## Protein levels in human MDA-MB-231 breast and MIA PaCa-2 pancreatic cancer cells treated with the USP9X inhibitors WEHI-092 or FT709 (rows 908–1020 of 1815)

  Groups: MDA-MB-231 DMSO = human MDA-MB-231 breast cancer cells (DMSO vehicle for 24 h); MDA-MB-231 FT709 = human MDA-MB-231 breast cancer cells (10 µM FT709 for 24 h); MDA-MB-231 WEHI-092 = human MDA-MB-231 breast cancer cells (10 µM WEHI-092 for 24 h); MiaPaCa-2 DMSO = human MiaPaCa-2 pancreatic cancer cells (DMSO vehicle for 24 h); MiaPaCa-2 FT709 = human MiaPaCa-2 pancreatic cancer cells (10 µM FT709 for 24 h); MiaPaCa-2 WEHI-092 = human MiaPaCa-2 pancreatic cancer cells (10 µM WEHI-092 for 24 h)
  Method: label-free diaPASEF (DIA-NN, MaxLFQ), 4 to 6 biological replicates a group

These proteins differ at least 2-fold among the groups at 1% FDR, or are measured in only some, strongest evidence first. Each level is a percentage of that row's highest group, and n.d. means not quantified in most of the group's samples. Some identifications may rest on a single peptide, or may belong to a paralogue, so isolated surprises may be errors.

  ETS1 | MDA-MB-231 DMSO = 82, MDA-MB-231 FT709 = 85, MDA-MB-231 WEHI-092 = 100, MiaPaCa-2 DMSO = 16, MiaPaCa-2 FT709 = 42, MiaPaCa-2 WEHI-092 = n.d.
  CENPV | MDA-MB-231 DMSO = 46, MDA-MB-231 FT709 = 49, MDA-MB-231 WEHI-092 = 43, MiaPaCa-2 DMSO = 100, MiaPaCa-2 FT709 = 100, MiaPaCa-2 WEHI-092 = 84
  SLC35E1 | MDA-MB-231 DMSO = 87, MDA-MB-231 FT709 = 95, MDA-MB-231 WEHI-092 = 100, MiaPaCa-2 DMSO = 43, MiaPaCa-2 FT709 = 43, MiaPaCa-2 WEHI-092 = 42
  MVK | MDA-MB-231 DMSO = 100, MDA-MB-231 FT709 = 92, MDA-MB-231 WEHI-092 = 83, MiaPaCa-2 DMSO = 50, MiaPaCa-2 FT709 = 51, MiaPaCa-2 WEHI-092 = 47
  SLC25A5/SLC25A6 | MDA-MB-231 DMSO = 36, MDA-MB-231 FT709 = 45, MDA-MB-231 WEHI-092 = 42, MiaPaCa-2 DMSO = 73, MiaPaCa-2 FT709 = 87, MiaPaCa-2 WEHI-092 = 100
  SCYL1 | MDA-MB-231 DMSO = 100, MDA-MB-231 FT709 = 97, MDA-MB-231 WEHI-092 = 92, MiaPaCa-2 DMSO = 49, MiaPaCa-2 FT709 = 45, MiaPaCa-2 WEHI-092 = 50
  SRPK1 | MDA-MB-231 DMSO = 92, MDA-MB-231 FT709 = 92, MDA-MB-231 WEHI-092 = 100, MiaPaCa-2 DMSO = 51, MiaPaCa-2 FT709 = 51, MiaPaCa-2 WEHI-092 = 48
  SLC31A1 | MDA-MB-231 DMSO = 32, MDA-MB-231 FT709 = 36, MDA-MB-231 WEHI-092 = 62, MiaPaCa-2 DMSO = 60, MiaPaCa-2 FT709 = 80, MiaPaCa-2 WEHI-092 = 100
  DNMBP | MDA-MB-231 DMSO = 100, MDA-MB-231 FT709 = 89, MDA-MB-231 WEHI-092 = 92, MiaPaCa-2 DMSO = 54, MiaPaCa-2 FT709 = 54, MiaPaCa-2 WEHI-092 = 49
  GALE | MDA-MB-231 DMSO = 100, MDA-MB-231 FT709 = 91, MDA-MB-231 WEHI-092 = 91, MiaPaCa-2 DMSO = 48, MiaPaCa-2 FT709 = 47, MiaPaCa-2 WEHI-092 = 44
  COMT | MDA-MB-231 DMSO = 43, MDA-MB-231 FT709 = 48, MDA-MB-231 WEHI-092 = 43, MiaPaCa-2 DMSO = 97, MiaPaCa-2 FT709 = 100, MiaPaCa-2 WEHI-092 = 95
  FASTKD1 | MDA-MB-231 DMSO = 31, MDA-MB-231 FT709 = 30, MDA-MB-231 WEHI-092 = 39, MiaPaCa-2 DMSO = 86, MiaPaCa-2 FT709 = 100, MiaPaCa-2 WEHI-092 = 83
  RAB8A/RAB8B | MDA-MB-231 DMSO = 85, MDA-MB-231 FT709 = 98, MDA-MB-231 WEHI-092 = 100, MiaPaCa-2 DMSO = 39, MiaPaCa-2 FT709 = 43, MiaPaCa-2 WEHI-092 = 39
  TRAPPC6B | MDA-MB-231 DMSO = 88, MDA-MB-231 FT709 = 100, MDA-MB-231 WEHI-092 = 90, MiaPaCa-2 DMSO = 41, MiaPaCa-2 FT709 = 51, MiaPaCa-2 WEHI-092 = 40
  THEM6 | MDA-MB-231 DMSO = 100, MDA-MB-231 FT709 = 100, MDA-MB-231 WEHI-092 = 91, MiaPaCa-2 DMSO = 47, MiaPaCa-2 FT709 = 49, MiaPaCa-2 WEHI-092 = 49
  PRKCG/PRKCA | MDA-MB-231 DMSO = 100, MDA-MB-231 FT709 = 95, MDA-MB-231 WEHI-092 = 85, MiaPaCa-2 DMSO = 34, MiaPaCa-2 FT709 = 26, MiaPaCa-2 WEHI-092 = n.d.
  RIDA | MDA-MB-231 DMSO = 46, MDA-MB-231 FT709 = 50, MDA-MB-231 WEHI-092 = 56, MiaPaCa-2 DMSO = 94, MiaPaCa-2 FT709 = 100, MiaPaCa-2 WEHI-092 = 90
  ALDH18A1 | MDA-MB-231 DMSO = 48, MDA-MB-231 FT709 = 51, MDA-MB-231 WEHI-092 = 53, MiaPaCa-2 DMSO = 90, MiaPaCa-2 FT709 = 97, MiaPaCa-2 WEHI-092 = 100
  URB1 | MDA-MB-231 DMSO = 50, MDA-MB-231 FT709 = 53, MDA-MB-231 WEHI-092 = 51, MiaPaCa-2 DMSO = 92, MiaPaCa-2 FT709 = 95, MiaPaCa-2 WEHI-092 = 100
  DNAJB9 | MDA-MB-231 DMSO = 38, MDA-MB-231 FT709 = 24, MDA-MB-231 WEHI-092 = 28, MiaPaCa-2 DMSO = 57, MiaPaCa-2 FT709 = 100, MiaPaCa-2 WEHI-092 = 97
  CARHSP1 | MDA-MB-231 DMSO = 100, MDA-MB-231 FT709 = 89, MDA-MB-231 WEHI-092 = 90, MiaPaCa-2 DMSO = 41, MiaPaCa-2 FT709 = 44, MiaPaCa-2 WEHI-092 = 41
  UBE2N | MDA-MB-231 DMSO = 100, MDA-MB-231 FT709 = 97, MDA-MB-231 WEHI-092 = 100, MiaPaCa-2 DMSO = 54, MiaPaCa-2 FT709 = 51, MiaPaCa-2 WEHI-092 = 49
  RANBP9 | MDA-MB-231 DMSO = 94, MDA-MB-231 FT709 = 100, MDA-MB-231 WEHI-092 = 89, MiaPaCa-2 DMSO = 51, MiaPaCa-2 FT709 = 48, MiaPaCa-2 WEHI-092 = 52
  DPF2 | MDA-MB-231 DMSO = 100, MDA-MB-231 FT709 = 93, MDA-MB-231 WEHI-092 = 86, MiaPaCa-2 DMSO = 27, MiaPaCa-2 FT709 = 29, MiaPaCa-2 WEHI-092 = n.d.
  MAK16 | MDA-MB-231 DMSO = 44, MDA-MB-231 FT709 = 50, MDA-MB-231 WEHI-092 = 54, MiaPaCa-2 DMSO = 92, MiaPaCa-2 FT709 = 95, MiaPaCa-2 WEHI-092 = 100
  JPT1 | MDA-MB-231 DMSO = 100, MDA-MB-231 FT709 = 92, MDA-MB-231 WEHI-092 = 97, MiaPaCa-2 DMSO = 50, MiaPaCa-2 FT709 = 38, MiaPaCa-2 WEHI-092 = 42
  KPNA4 | MDA-MB-231 DMSO = 46, MDA-MB-231 FT709 = 49, MDA-MB-231 WEHI-092 = 49, MiaPaCa-2 DMSO = 97, MiaPaCa-2 FT709 = 100, MiaPaCa-2 WEHI-092 = 97
  PYM1 | MDA-MB-231 DMSO = 48, MDA-MB-231 FT709 = 44, MDA-MB-231 WEHI-092 = 34, MiaPaCa-2 DMSO = 100, MiaPaCa-2 FT709 = 78, MiaPaCa-2 WEHI-092 = 73
  TSPAN14 | MDA-MB-231 DMSO = 90, MDA-MB-231 FT709 = 100, MDA-MB-231 WEHI-092 = 98, MiaPaCa-2 DMSO = 43, MiaPaCa-2 FT709 = 42, MiaPaCa-2 WEHI-092 = 52
  TBCC | MDA-MB-231 DMSO = 92, MDA-MB-231 FT709 = 93, MDA-MB-231 WEHI-092 = 100, MiaPaCa-2 DMSO = 50, MiaPaCa-2 FT709 = 48, MiaPaCa-2 WEHI-092 = 51
  PCIF1 | MDA-MB-231 DMSO = 100, MDA-MB-231 FT709 = 96, MDA-MB-231 WEHI-092 = 86, MiaPaCa-2 DMSO = 41, MiaPaCa-2 FT709 = 36, MiaPaCa-2 WEHI-092 = 43
  CRELD2 | MDA-MB-231 DMSO = 38, MDA-MB-231 FT709 = 32, MDA-MB-231 WEHI-092 = 40, MiaPaCa-2 DMSO = 93, MiaPaCa-2 FT709 = 100, MiaPaCa-2 WEHI-092 = 86
  GNAI3 | MDA-MB-231 DMSO = 54, MDA-MB-231 FT709 = 54, MDA-MB-231 WEHI-092 = 49, MiaPaCa-2 DMSO = 88, MiaPaCa-2 FT709 = 93, MiaPaCa-2 WEHI-092 = 100
  TPM2/TPM4 | MDA-MB-231 DMSO = 100, MDA-MB-231 FT709 = 98, MDA-MB-231 WEHI-092 = 93, MiaPaCa-2 DMSO = 40, MiaPaCa-2 FT709 = 41, MiaPaCa-2 WEHI-092 = 39
  CCDC50 | MDA-MB-231 DMSO = 100, MDA-MB-231 FT709 = 86, MDA-MB-231 WEHI-092 = 83, MiaPaCa-2 DMSO = 61, MiaPaCa-2 FT709 = 52, MiaPaCa-2 WEHI-092 = 39
  APOOL | MDA-MB-231 DMSO = 49, MDA-MB-231 FT709 = 50, MDA-MB-231 WEHI-092 = 53, MiaPaCa-2 DMSO = 93, MiaPaCa-2 FT709 = 99, MiaPaCa-2 WEHI-092 = 100
  PLPP3 | MDA-MB-231 DMSO = 67, MDA-MB-231 FT709 = 100, MDA-MB-231 WEHI-092 = 45, MiaPaCa-2 DMSO = 28, MiaPaCa-2 FT709 = 39, MiaPaCa-2 WEHI-092 = 32
  SRGN | MDA-MB-231 DMSO = 38, MDA-MB-231 FT709 = 38, MDA-MB-231 WEHI-092 = 38, MiaPaCa-2 DMSO = 69, MiaPaCa-2 FT709 = 100, MiaPaCa-2 WEHI-092 = 87
  NSA2 | MDA-MB-231 DMSO = 46, MDA-MB-231 FT709 = 58, MDA-MB-231 WEHI-092 = 58, MiaPaCa-2 DMSO = 70, MiaPaCa-2 FT709 = 95, MiaPaCa-2 WEHI-092 = 100
  LEMD2 | MDA-MB-231 DMSO = 83, MDA-MB-231 FT709 = 85, MDA-MB-231 WEHI-092 = 100, MiaPaCa-2 DMSO = 49, MiaPaCa-2 FT709 = 52, MiaPaCa-2 WEHI-092 = 58
  MOCS2 | MDA-MB-231 DMSO = 89, MDA-MB-231 FT709 = 100, MDA-MB-231 WEHI-092 = 77, MiaPaCa-2 DMSO = 38, MiaPaCa-2 FT709 = 39, MiaPaCa-2 WEHI-092 = 40
  NCBP2AS2 | MDA-MB-231 DMSO = 23, MDA-MB-231 FT709 = n.d., MDA-MB-231 WEHI-092 = n.d., MiaPaCa-2 DMSO = 93, MiaPaCa-2 FT709 = 100, MiaPaCa-2 WEHI-092 = 98
  OSBPL1A | MDA-MB-231 DMSO = 49, MDA-MB-231 FT709 = 47, MDA-MB-231 WEHI-092 = 36, MiaPaCa-2 DMSO = 100, MiaPaCa-2 FT709 = 89, MiaPaCa-2 WEHI-092 = 85
  KIFBP | MDA-MB-231 DMSO = 100, MDA-MB-231 FT709 = 93, MDA-MB-231 WEHI-092 = 95, MiaPaCa-2 DMSO = 49, MiaPaCa-2 FT709 = 46, MiaPaCa-2 WEHI-092 = 47
  GMFG/GMFB | MDA-MB-231 DMSO = 90, MDA-MB-231 FT709 = 100, MDA-MB-231 WEHI-092 = 96, MiaPaCa-2 DMSO = 46, MiaPaCa-2 FT709 = 46, MiaPaCa-2 WEHI-092 = 41
  BAIAP2 | MDA-MB-231 DMSO = 100, MDA-MB-231 FT709 = 98, MDA-MB-231 WEHI-092 = 73, MiaPaCa-2 DMSO = 59, MiaPaCa-2 FT709 = 46, MiaPaCa-2 WEHI-092 = 47
  RBIS | MDA-MB-231 DMSO = 99, MDA-MB-231 FT709 = 94, MDA-MB-231 WEHI-092 = 100, MiaPaCa-2 DMSO = 49, MiaPaCa-2 FT709 = 40, MiaPaCa-2 WEHI-092 = 55
  TRMU | MDA-MB-231 DMSO = 41, MDA-MB-231 FT709 = 42, MDA-MB-231 WEHI-092 = 44, MiaPaCa-2 DMSO = 84, MiaPaCa-2 FT709 = 86, MiaPaCa-2 WEHI-092 = 100
  RFC3 | MDA-MB-231 DMSO = 96, MDA-MB-231 FT709 = 95, MDA-MB-231 WEHI-092 = 100, MiaPaCa-2 DMSO = 51, MiaPaCa-2 FT709 = 49, MiaPaCa-2 WEHI-092 = 50
  BMP2K | MDA-MB-231 DMSO = 100, MDA-MB-231 FT709 = 80, MDA-MB-231 WEHI-092 = 92, MiaPaCa-2 DMSO = 40, MiaPaCa-2 FT709 = 36, MiaPaCa-2 WEHI-092 = 41
  HDGFL2 | MDA-MB-231 DMSO = 47, MDA-MB-231 FT709 = 55, MDA-MB-231 WEHI-092 = 65, MiaPaCa-2 DMSO = 89, MiaPaCa-2 FT709 = 89, MiaPaCa-2 WEHI-092 = 100
  MFF | MDA-MB-231 DMSO = 48, MDA-MB-231 FT709 = 45, MDA-MB-231 WEHI-092 = 52, MiaPaCa-2 DMSO = 96, MiaPaCa-2 FT709 = 100, MiaPaCa-2 WEHI-092 = 93
  VPS26A/VPS26B | MDA-MB-231 DMSO = 37, MDA-MB-231 FT709 = 44, MDA-MB-231 WEHI-092 = 45, MiaPaCa-2 DMSO = 83, MiaPaCa-2 FT709 = 88, MiaPaCa-2 WEHI-092 = 100
  COQ3 | MDA-MB-231 DMSO = 36, MDA-MB-231 FT709 = 40, MDA-MB-231 WEHI-092 = 38, MiaPaCa-2 DMSO = 100, MiaPaCa-2 FT709 = 87, MiaPaCa-2 WEHI-092 = 100
  NOSIP | MDA-MB-231 DMSO = 100, MDA-MB-231 FT709 = 84, MDA-MB-231 WEHI-092 = 90, MiaPaCa-2 DMSO = 53, MiaPaCa-2 FT709 = 48, MiaPaCa-2 WEHI-092 = 52
  ELL | MDA-MB-231 DMSO = 80, MDA-MB-231 FT709 = 83, MDA-MB-231 WEHI-092 = 100, MiaPaCa-2 DMSO = 45, MiaPaCa-2 FT709 = 38, MiaPaCa-2 WEHI-092 = 49
  KNTC1 | MDA-MB-231 DMSO = 93, MDA-MB-231 FT709 = 100, MDA-MB-231 WEHI-092 = 97, MiaPaCa-2 DMSO = 50, MiaPaCa-2 FT709 = 57, MiaPaCa-2 WEHI-092 = 54
  SEPTIN11 | MDA-MB-231 DMSO = 100, MDA-MB-231 FT709 = 94, MDA-MB-231 WEHI-092 = 92, MiaPaCa-2 DMSO = 55, MiaPaCa-2 FT709 = 52, MiaPaCa-2 WEHI-092 = 49
  SURF1 | MDA-MB-231 DMSO = 41, MDA-MB-231 FT709 = 45, MDA-MB-231 WEHI-092 = 45, MiaPaCa-2 DMSO = 100, MiaPaCa-2 FT709 = 98, MiaPaCa-2 WEHI-092 = 97
  HECTD1 | MDA-MB-231 DMSO = 100, MDA-MB-231 FT709 = 62, MDA-MB-231 WEHI-092 = 64, MiaPaCa-2 DMSO = 69, MiaPaCa-2 FT709 = 37, MiaPaCa-2 WEHI-092 = 40
  MFN2/MFN1 | MDA-MB-231 DMSO = 47, MDA-MB-231 FT709 = 42, MDA-MB-231 WEHI-092 = 49, MiaPaCa-2 DMSO = 97, MiaPaCa-2 FT709 = 92, MiaPaCa-2 WEHI-092 = 100
  NF2 | MDA-MB-231 DMSO = n.d., MDA-MB-231 FT709 = n.d., MDA-MB-231 WEHI-092 = 33, MiaPaCa-2 DMSO = 100, MiaPaCa-2 FT709 = 92, MiaPaCa-2 WEHI-092 = 99
  THBS1 | MDA-MB-231 DMSO = 91, MDA-MB-231 FT709 = 100, MDA-MB-231 WEHI-092 = 54, MiaPaCa-2 DMSO = 26, MiaPaCa-2 FT709 = 10, MiaPaCa-2 WEHI-092 = n.d.
  TFPI | MDA-MB-231 DMSO = 37, MDA-MB-231 FT709 = 34, MDA-MB-231 WEHI-092 = 38, MiaPaCa-2 DMSO = 78, MiaPaCa-2 FT709 = 84, MiaPaCa-2 WEHI-092 = 100
  MKRN2 | MDA-MB-231 DMSO = 100, MDA-MB-231 FT709 = 46, MDA-MB-231 WEHI-092 = 50, MiaPaCa-2 DMSO = 63, MiaPaCa-2 FT709 = 32, MiaPaCa-2 WEHI-092 = 29
  SPC25 | MDA-MB-231 DMSO = 100, MDA-MB-231 FT709 = 87, MDA-MB-231 WEHI-092 = 77, MiaPaCa-2 DMSO = 44, MiaPaCa-2 FT709 = 39, MiaPaCa-2 WEHI-092 = 37
  DDX19B | MDA-MB-231 DMSO = 31, MDA-MB-231 FT709 = 41, MDA-MB-231 WEHI-092 = 36, MiaPaCa-2 DMSO = 96, MiaPaCa-2 FT709 = 100, MiaPaCa-2 WEHI-092 = 76
  ACAD10 | MDA-MB-231 DMSO = 28, MDA-MB-231 FT709 = 31, MDA-MB-231 WEHI-092 = 35, MiaPaCa-2 DMSO = 100, MiaPaCa-2 FT709 = 95, MiaPaCa-2 WEHI-092 = 88
  APOL2 | MDA-MB-231 DMSO = 49, MDA-MB-231 FT709 = 42, MDA-MB-231 WEHI-092 = 29, MiaPaCa-2 DMSO = 100, MiaPaCa-2 FT709 = 100, MiaPaCa-2 WEHI-092 = 91
  MCAM | MDA-MB-231 DMSO = 96, MDA-MB-231 FT709 = 100, MDA-MB-231 WEHI-092 = 90, MiaPaCa-2 DMSO = n.d., MiaPaCa-2 FT709 = 29, MiaPaCa-2 WEHI-092 = n.d.
  CDKAL1 | MDA-MB-231 DMSO = 97, MDA-MB-231 FT709 = 100, MDA-MB-231 WEHI-092 = 91, MiaPaCa-2 DMSO = 51, MiaPaCa-2 FT709 = 50, MiaPaCa-2 WEHI-092 = 54
  ATPAF2 | MDA-MB-231 DMSO = 52, MDA-MB-231 FT709 = 42, MDA-MB-231 WEHI-092 = 45, MiaPaCa-2 DMSO = 98, MiaPaCa-2 FT709 = 100, MiaPaCa-2 WEHI-092 = 97
  CHTF18 | MDA-MB-231 DMSO = 100, MDA-MB-231 FT709 = 97, MDA-MB-231 WEHI-092 = 86, MiaPaCa-2 DMSO = 40, MiaPaCa-2 FT709 = 29, MiaPaCa-2 WEHI-092 = 36
  PCCB | MDA-MB-231 DMSO = 44, MDA-MB-231 FT709 = 34, MDA-MB-231 WEHI-092 = 43, MiaPaCa-2 DMSO = 99, MiaPaCa-2 FT709 = 100, MiaPaCa-2 WEHI-092 = 98
  NUBP2 | MDA-MB-231 DMSO = 100, MDA-MB-231 FT709 = 90, MDA-MB-231 WEHI-092 = 92, MiaPaCa-2 DMSO = 53, MiaPaCa-2 FT709 = 45, MiaPaCa-2 WEHI-092 = 41
  ARFGAP1 | MDA-MB-231 DMSO = 100, MDA-MB-231 FT709 = 87, MDA-MB-231 WEHI-092 = 99, MiaPaCa-2 DMSO = 61, MiaPaCa-2 FT709 = 49, MiaPaCa-2 WEHI-092 = 55
  XPNPEP3 | MDA-MB-231 DMSO = 47, MDA-MB-231 FT709 = 47, MDA-MB-231 WEHI-092 = 51, MiaPaCa-2 DMSO = 96, MiaPaCa-2 FT709 = 100, MiaPaCa-2 WEHI-092 = 98
  NEDD4/NEDD4L | MDA-MB-231 DMSO = 96, MDA-MB-231 FT709 = 100, MDA-MB-231 WEHI-092 = 98, MiaPaCa-2 DMSO = 40, MiaPaCa-2 FT709 = 45, MiaPaCa-2 WEHI-092 = 44
  CD151 | MDA-MB-231 DMSO = 96, MDA-MB-231 FT709 = 92, MDA-MB-231 WEHI-092 = 100, MiaPaCa-2 DMSO = 43, MiaPaCa-2 FT709 = 46, MiaPaCa-2 WEHI-092 = 49
  RXRB | MDA-MB-231 DMSO = 100, MDA-MB-231 FT709 = 88, MDA-MB-231 WEHI-092 = 77, MiaPaCa-2 DMSO = 48, MiaPaCa-2 FT709 = 41, MiaPaCa-2 WEHI-092 = 39
  WRAP53 | MDA-MB-231 DMSO = 93, MDA-MB-231 FT709 = 84, MDA-MB-231 WEHI-092 = 100, MiaPaCa-2 DMSO = 38, MiaPaCa-2 FT709 = 41, MiaPaCa-2 WEHI-092 = 33
  PMPCB/UQCRC1 | MDA-MB-231 DMSO = 47, MDA-MB-231 FT709 = 52, MDA-MB-231 WEHI-092 = 50, MiaPaCa-2 DMSO = 84, MiaPaCa-2 FT709 = 89, MiaPaCa-2 WEHI-092 = 100
  HSD17B7 | MDA-MB-231 DMSO = 46, MDA-MB-231 FT709 = 46, MDA-MB-231 WEHI-092 = 47, MiaPaCa-2 DMSO = 92, MiaPaCa-2 FT709 = 100, MiaPaCa-2 WEHI-092 = 94
  COMMD4 | MDA-MB-231 DMSO = 100, MDA-MB-231 FT709 = 89, MDA-MB-231 WEHI-092 = 92, MiaPaCa-2 DMSO = 45, MiaPaCa-2 FT709 = 42, MiaPaCa-2 WEHI-092 = 40
  ADARB1 | MDA-MB-231 DMSO = 45, MDA-MB-231 FT709 = 36, MDA-MB-231 WEHI-092 = 33, MiaPaCa-2 DMSO = 100, MiaPaCa-2 FT709 = 97, MiaPaCa-2 WEHI-092 = 92
  PARL | MDA-MB-231 DMSO = 52, MDA-MB-231 FT709 = 46, MDA-MB-231 WEHI-092 = 48, MiaPaCa-2 DMSO = 99, MiaPaCa-2 FT709 = 100, MiaPaCa-2 WEHI-092 = 90
  TMPPE | MDA-MB-231 DMSO = 96, MDA-MB-231 FT709 = 100, MDA-MB-231 WEHI-092 = 92, MiaPaCa-2 DMSO = 40, MiaPaCa-2 FT709 = 41, MiaPaCa-2 WEHI-092 = 40
  SNRPB2/SNRPA | MDA-MB-231 DMSO = 35, MDA-MB-231 FT709 = 44, MDA-MB-231 WEHI-092 = 45, MiaPaCa-2 DMSO = 83, MiaPaCa-2 FT709 = 94, MiaPaCa-2 WEHI-092 = 100
  ALDH5A1 | MDA-MB-231 DMSO = 49, MDA-MB-231 FT709 = 53, MDA-MB-231 WEHI-092 = 46, MiaPaCa-2 DMSO = 100, MiaPaCa-2 FT709 = 97, MiaPaCa-2 WEHI-092 = 93
  ACOT13 | MDA-MB-231 DMSO = 46, MDA-MB-231 FT709 = 44, MDA-MB-231 WEHI-092 = 52, MiaPaCa-2 DMSO = 93, MiaPaCa-2 FT709 = 84, MiaPaCa-2 WEHI-092 = 100
  STAMBPL1 | MDA-MB-231 DMSO = 100, MDA-MB-231 FT709 = 89, MDA-MB-231 WEHI-092 = 83, MiaPaCa-2 DMSO = 54, MiaPaCa-2 FT709 = 50, MiaPaCa-2 WEHI-092 = 40
  GINS3 | MDA-MB-231 DMSO = 100, MDA-MB-231 FT709 = 89, MDA-MB-231 WEHI-092 = 84, MiaPaCa-2 DMSO = 44, MiaPaCa-2 FT709 = 46, MiaPaCa-2 WEHI-092 = 50
  UBASH3B | MDA-MB-231 DMSO = 100, MDA-MB-231 FT709 = 68, MDA-MB-231 WEHI-092 = 68, MiaPaCa-2 DMSO = 21, MiaPaCa-2 FT709 = 30, MiaPaCa-2 WEHI-092 = 41
  SLC4A7 | MDA-MB-231 DMSO = 46, MDA-MB-231 FT709 = 49, MDA-MB-231 WEHI-092 = 53, MiaPaCa-2 DMSO = 69, MiaPaCa-2 FT709 = 89, MiaPaCa-2 WEHI-092 = 100
  MUC16 | MDA-MB-231 DMSO = 31, MDA-MB-231 FT709 = 37, MDA-MB-231 WEHI-092 = 37, MiaPaCa-2 DMSO = 72, MiaPaCa-2 FT709 = 95, MiaPaCa-2 WEHI-092 = 100
  PLCG1 | MDA-MB-231 DMSO = 100, MDA-MB-231 FT709 = 100, MDA-MB-231 WEHI-092 = 91, MiaPaCa-2 DMSO = 52, MiaPaCa-2 FT709 = 52, MiaPaCa-2 WEHI-092 = 50
  NIBAN1 | MDA-MB-231 DMSO = 54, MDA-MB-231 FT709 = 53, MDA-MB-231 WEHI-092 = 49, MiaPaCa-2 DMSO = 84, MiaPaCa-2 FT709 = 100, MiaPaCa-2 WEHI-092 = 84
  PCM1 | MDA-MB-231 DMSO = 100, MDA-MB-231 FT709 = 50, MDA-MB-231 WEHI-092 = 75, MiaPaCa-2 DMSO = 67, MiaPaCa-2 FT709 = 37, MiaPaCa-2 WEHI-092 = 53
  ARF5 | MDA-MB-231 DMSO = 54, MDA-MB-231 FT709 = 50, MDA-MB-231 WEHI-092 = 52, MiaPaCa-2 DMSO = 100, MiaPaCa-2 FT709 = 97, MiaPaCa-2 WEHI-092 = 90
  CEP44 | MDA-MB-231 DMSO = 100, MDA-MB-231 FT709 = 62, MDA-MB-231 WEHI-092 = 69, MiaPaCa-2 DMSO = 45, MiaPaCa-2 FT709 = n.d., MiaPaCa-2 WEHI-092 = 10
  RBM5 | MDA-MB-231 DMSO = 99, MDA-MB-231 FT709 = 100, MDA-MB-231 WEHI-092 = 99, MiaPaCa-2 DMSO = 58, MiaPaCa-2 FT709 = 53, MiaPaCa-2 WEHI-092 = 49
  PTPRJ | MDA-MB-231 DMSO = 100, MDA-MB-231 FT709 = 97, MDA-MB-231 WEHI-092 = 76, MiaPaCa-2 DMSO = 39, MiaPaCa-2 FT709 = 46, MiaPaCa-2 WEHI-092 = 40
  NPTN | MDA-MB-231 DMSO = 89, MDA-MB-231 FT709 = 84, MDA-MB-231 WEHI-092 = 100, MiaPaCa-2 DMSO = 48, MiaPaCa-2 FT709 = 49, MiaPaCa-2 WEHI-092 = 46
  GAS6 | MDA-MB-231 DMSO = 100, MDA-MB-231 FT709 = 95, MDA-MB-231 WEHI-092 = 80, MiaPaCa-2 DMSO = 31, MiaPaCa-2 FT709 = n.d., MiaPaCa-2 WEHI-092 = n.d.
  PHLDA2 | MDA-MB-231 DMSO = 100, MDA-MB-231 FT709 = 94, MDA-MB-231 WEHI-092 = 81, MiaPaCa-2 DMSO = 38, MiaPaCa-2 FT709 = 36, MiaPaCa-2 WEHI-092 = 46
  C6orf47 | MDA-MB-231 DMSO = 83, MDA-MB-231 FT709 = 79, MDA-MB-231 WEHI-092 = 100, MiaPaCa-2 DMSO = 35, MiaPaCa-2 FT709 = 36, MiaPaCa-2 WEHI-092 = 49
  ACYP1 | MDA-MB-231 DMSO = 100, MDA-MB-231 FT709 = 81, MDA-MB-231 WEHI-092 = 78, MiaPaCa-2 DMSO = 53, MiaPaCa-2 FT709 = 43, MiaPaCa-2 WEHI-092 = 48
  CAAP1 | MDA-MB-231 DMSO = 40, MDA-MB-231 FT709 = 39, MDA-MB-231 WEHI-092 = 39, MiaPaCa-2 DMSO = 71, MiaPaCa-2 FT709 = 83, MiaPaCa-2 WEHI-092 = 100
  MAPKAPK3 | MDA-MB-231 DMSO = 86, MDA-MB-231 FT709 = 100, MDA-MB-231 WEHI-092 = 85, MiaPaCa-2 DMSO = 27, MiaPaCa-2 FT709 = 25, MiaPaCa-2 WEHI-092 = n.d.
  CALM1/CALM2/CALM3 | MDA-MB-231 DMSO = 100, MDA-MB-231 FT709 = 81, MDA-MB-231 WEHI-092 = 84, MiaPaCa-2 DMSO = 43, MiaPaCa-2 FT709 = 42, MiaPaCa-2 WEHI-092 = 38
  TRIP6 | MDA-MB-231 DMSO = 54, MDA-MB-231 FT709 = 47, MDA-MB-231 WEHI-092 = 51, MiaPaCa-2 DMSO = 100, MiaPaCa-2 FT709 = 76, MiaPaCa-2 WEHI-092 = 72
  GATAD2B | MDA-MB-231 DMSO = 100, MDA-MB-231 FT709 = 94, MDA-MB-231 WEHI-092 = 95, MiaPaCa-2 DMSO = 62, MiaPaCa-2 FT709 = 52, MiaPaCa-2 WEHI-092 = 45
  NUB1 | MDA-MB-231 DMSO = 100, MDA-MB-231 FT709 = 84, MDA-MB-231 WEHI-092 = 85, MiaPaCa-2 DMSO = 63, MiaPaCa-2 FT709 = 56, MiaPaCa-2 WEHI-092 = 47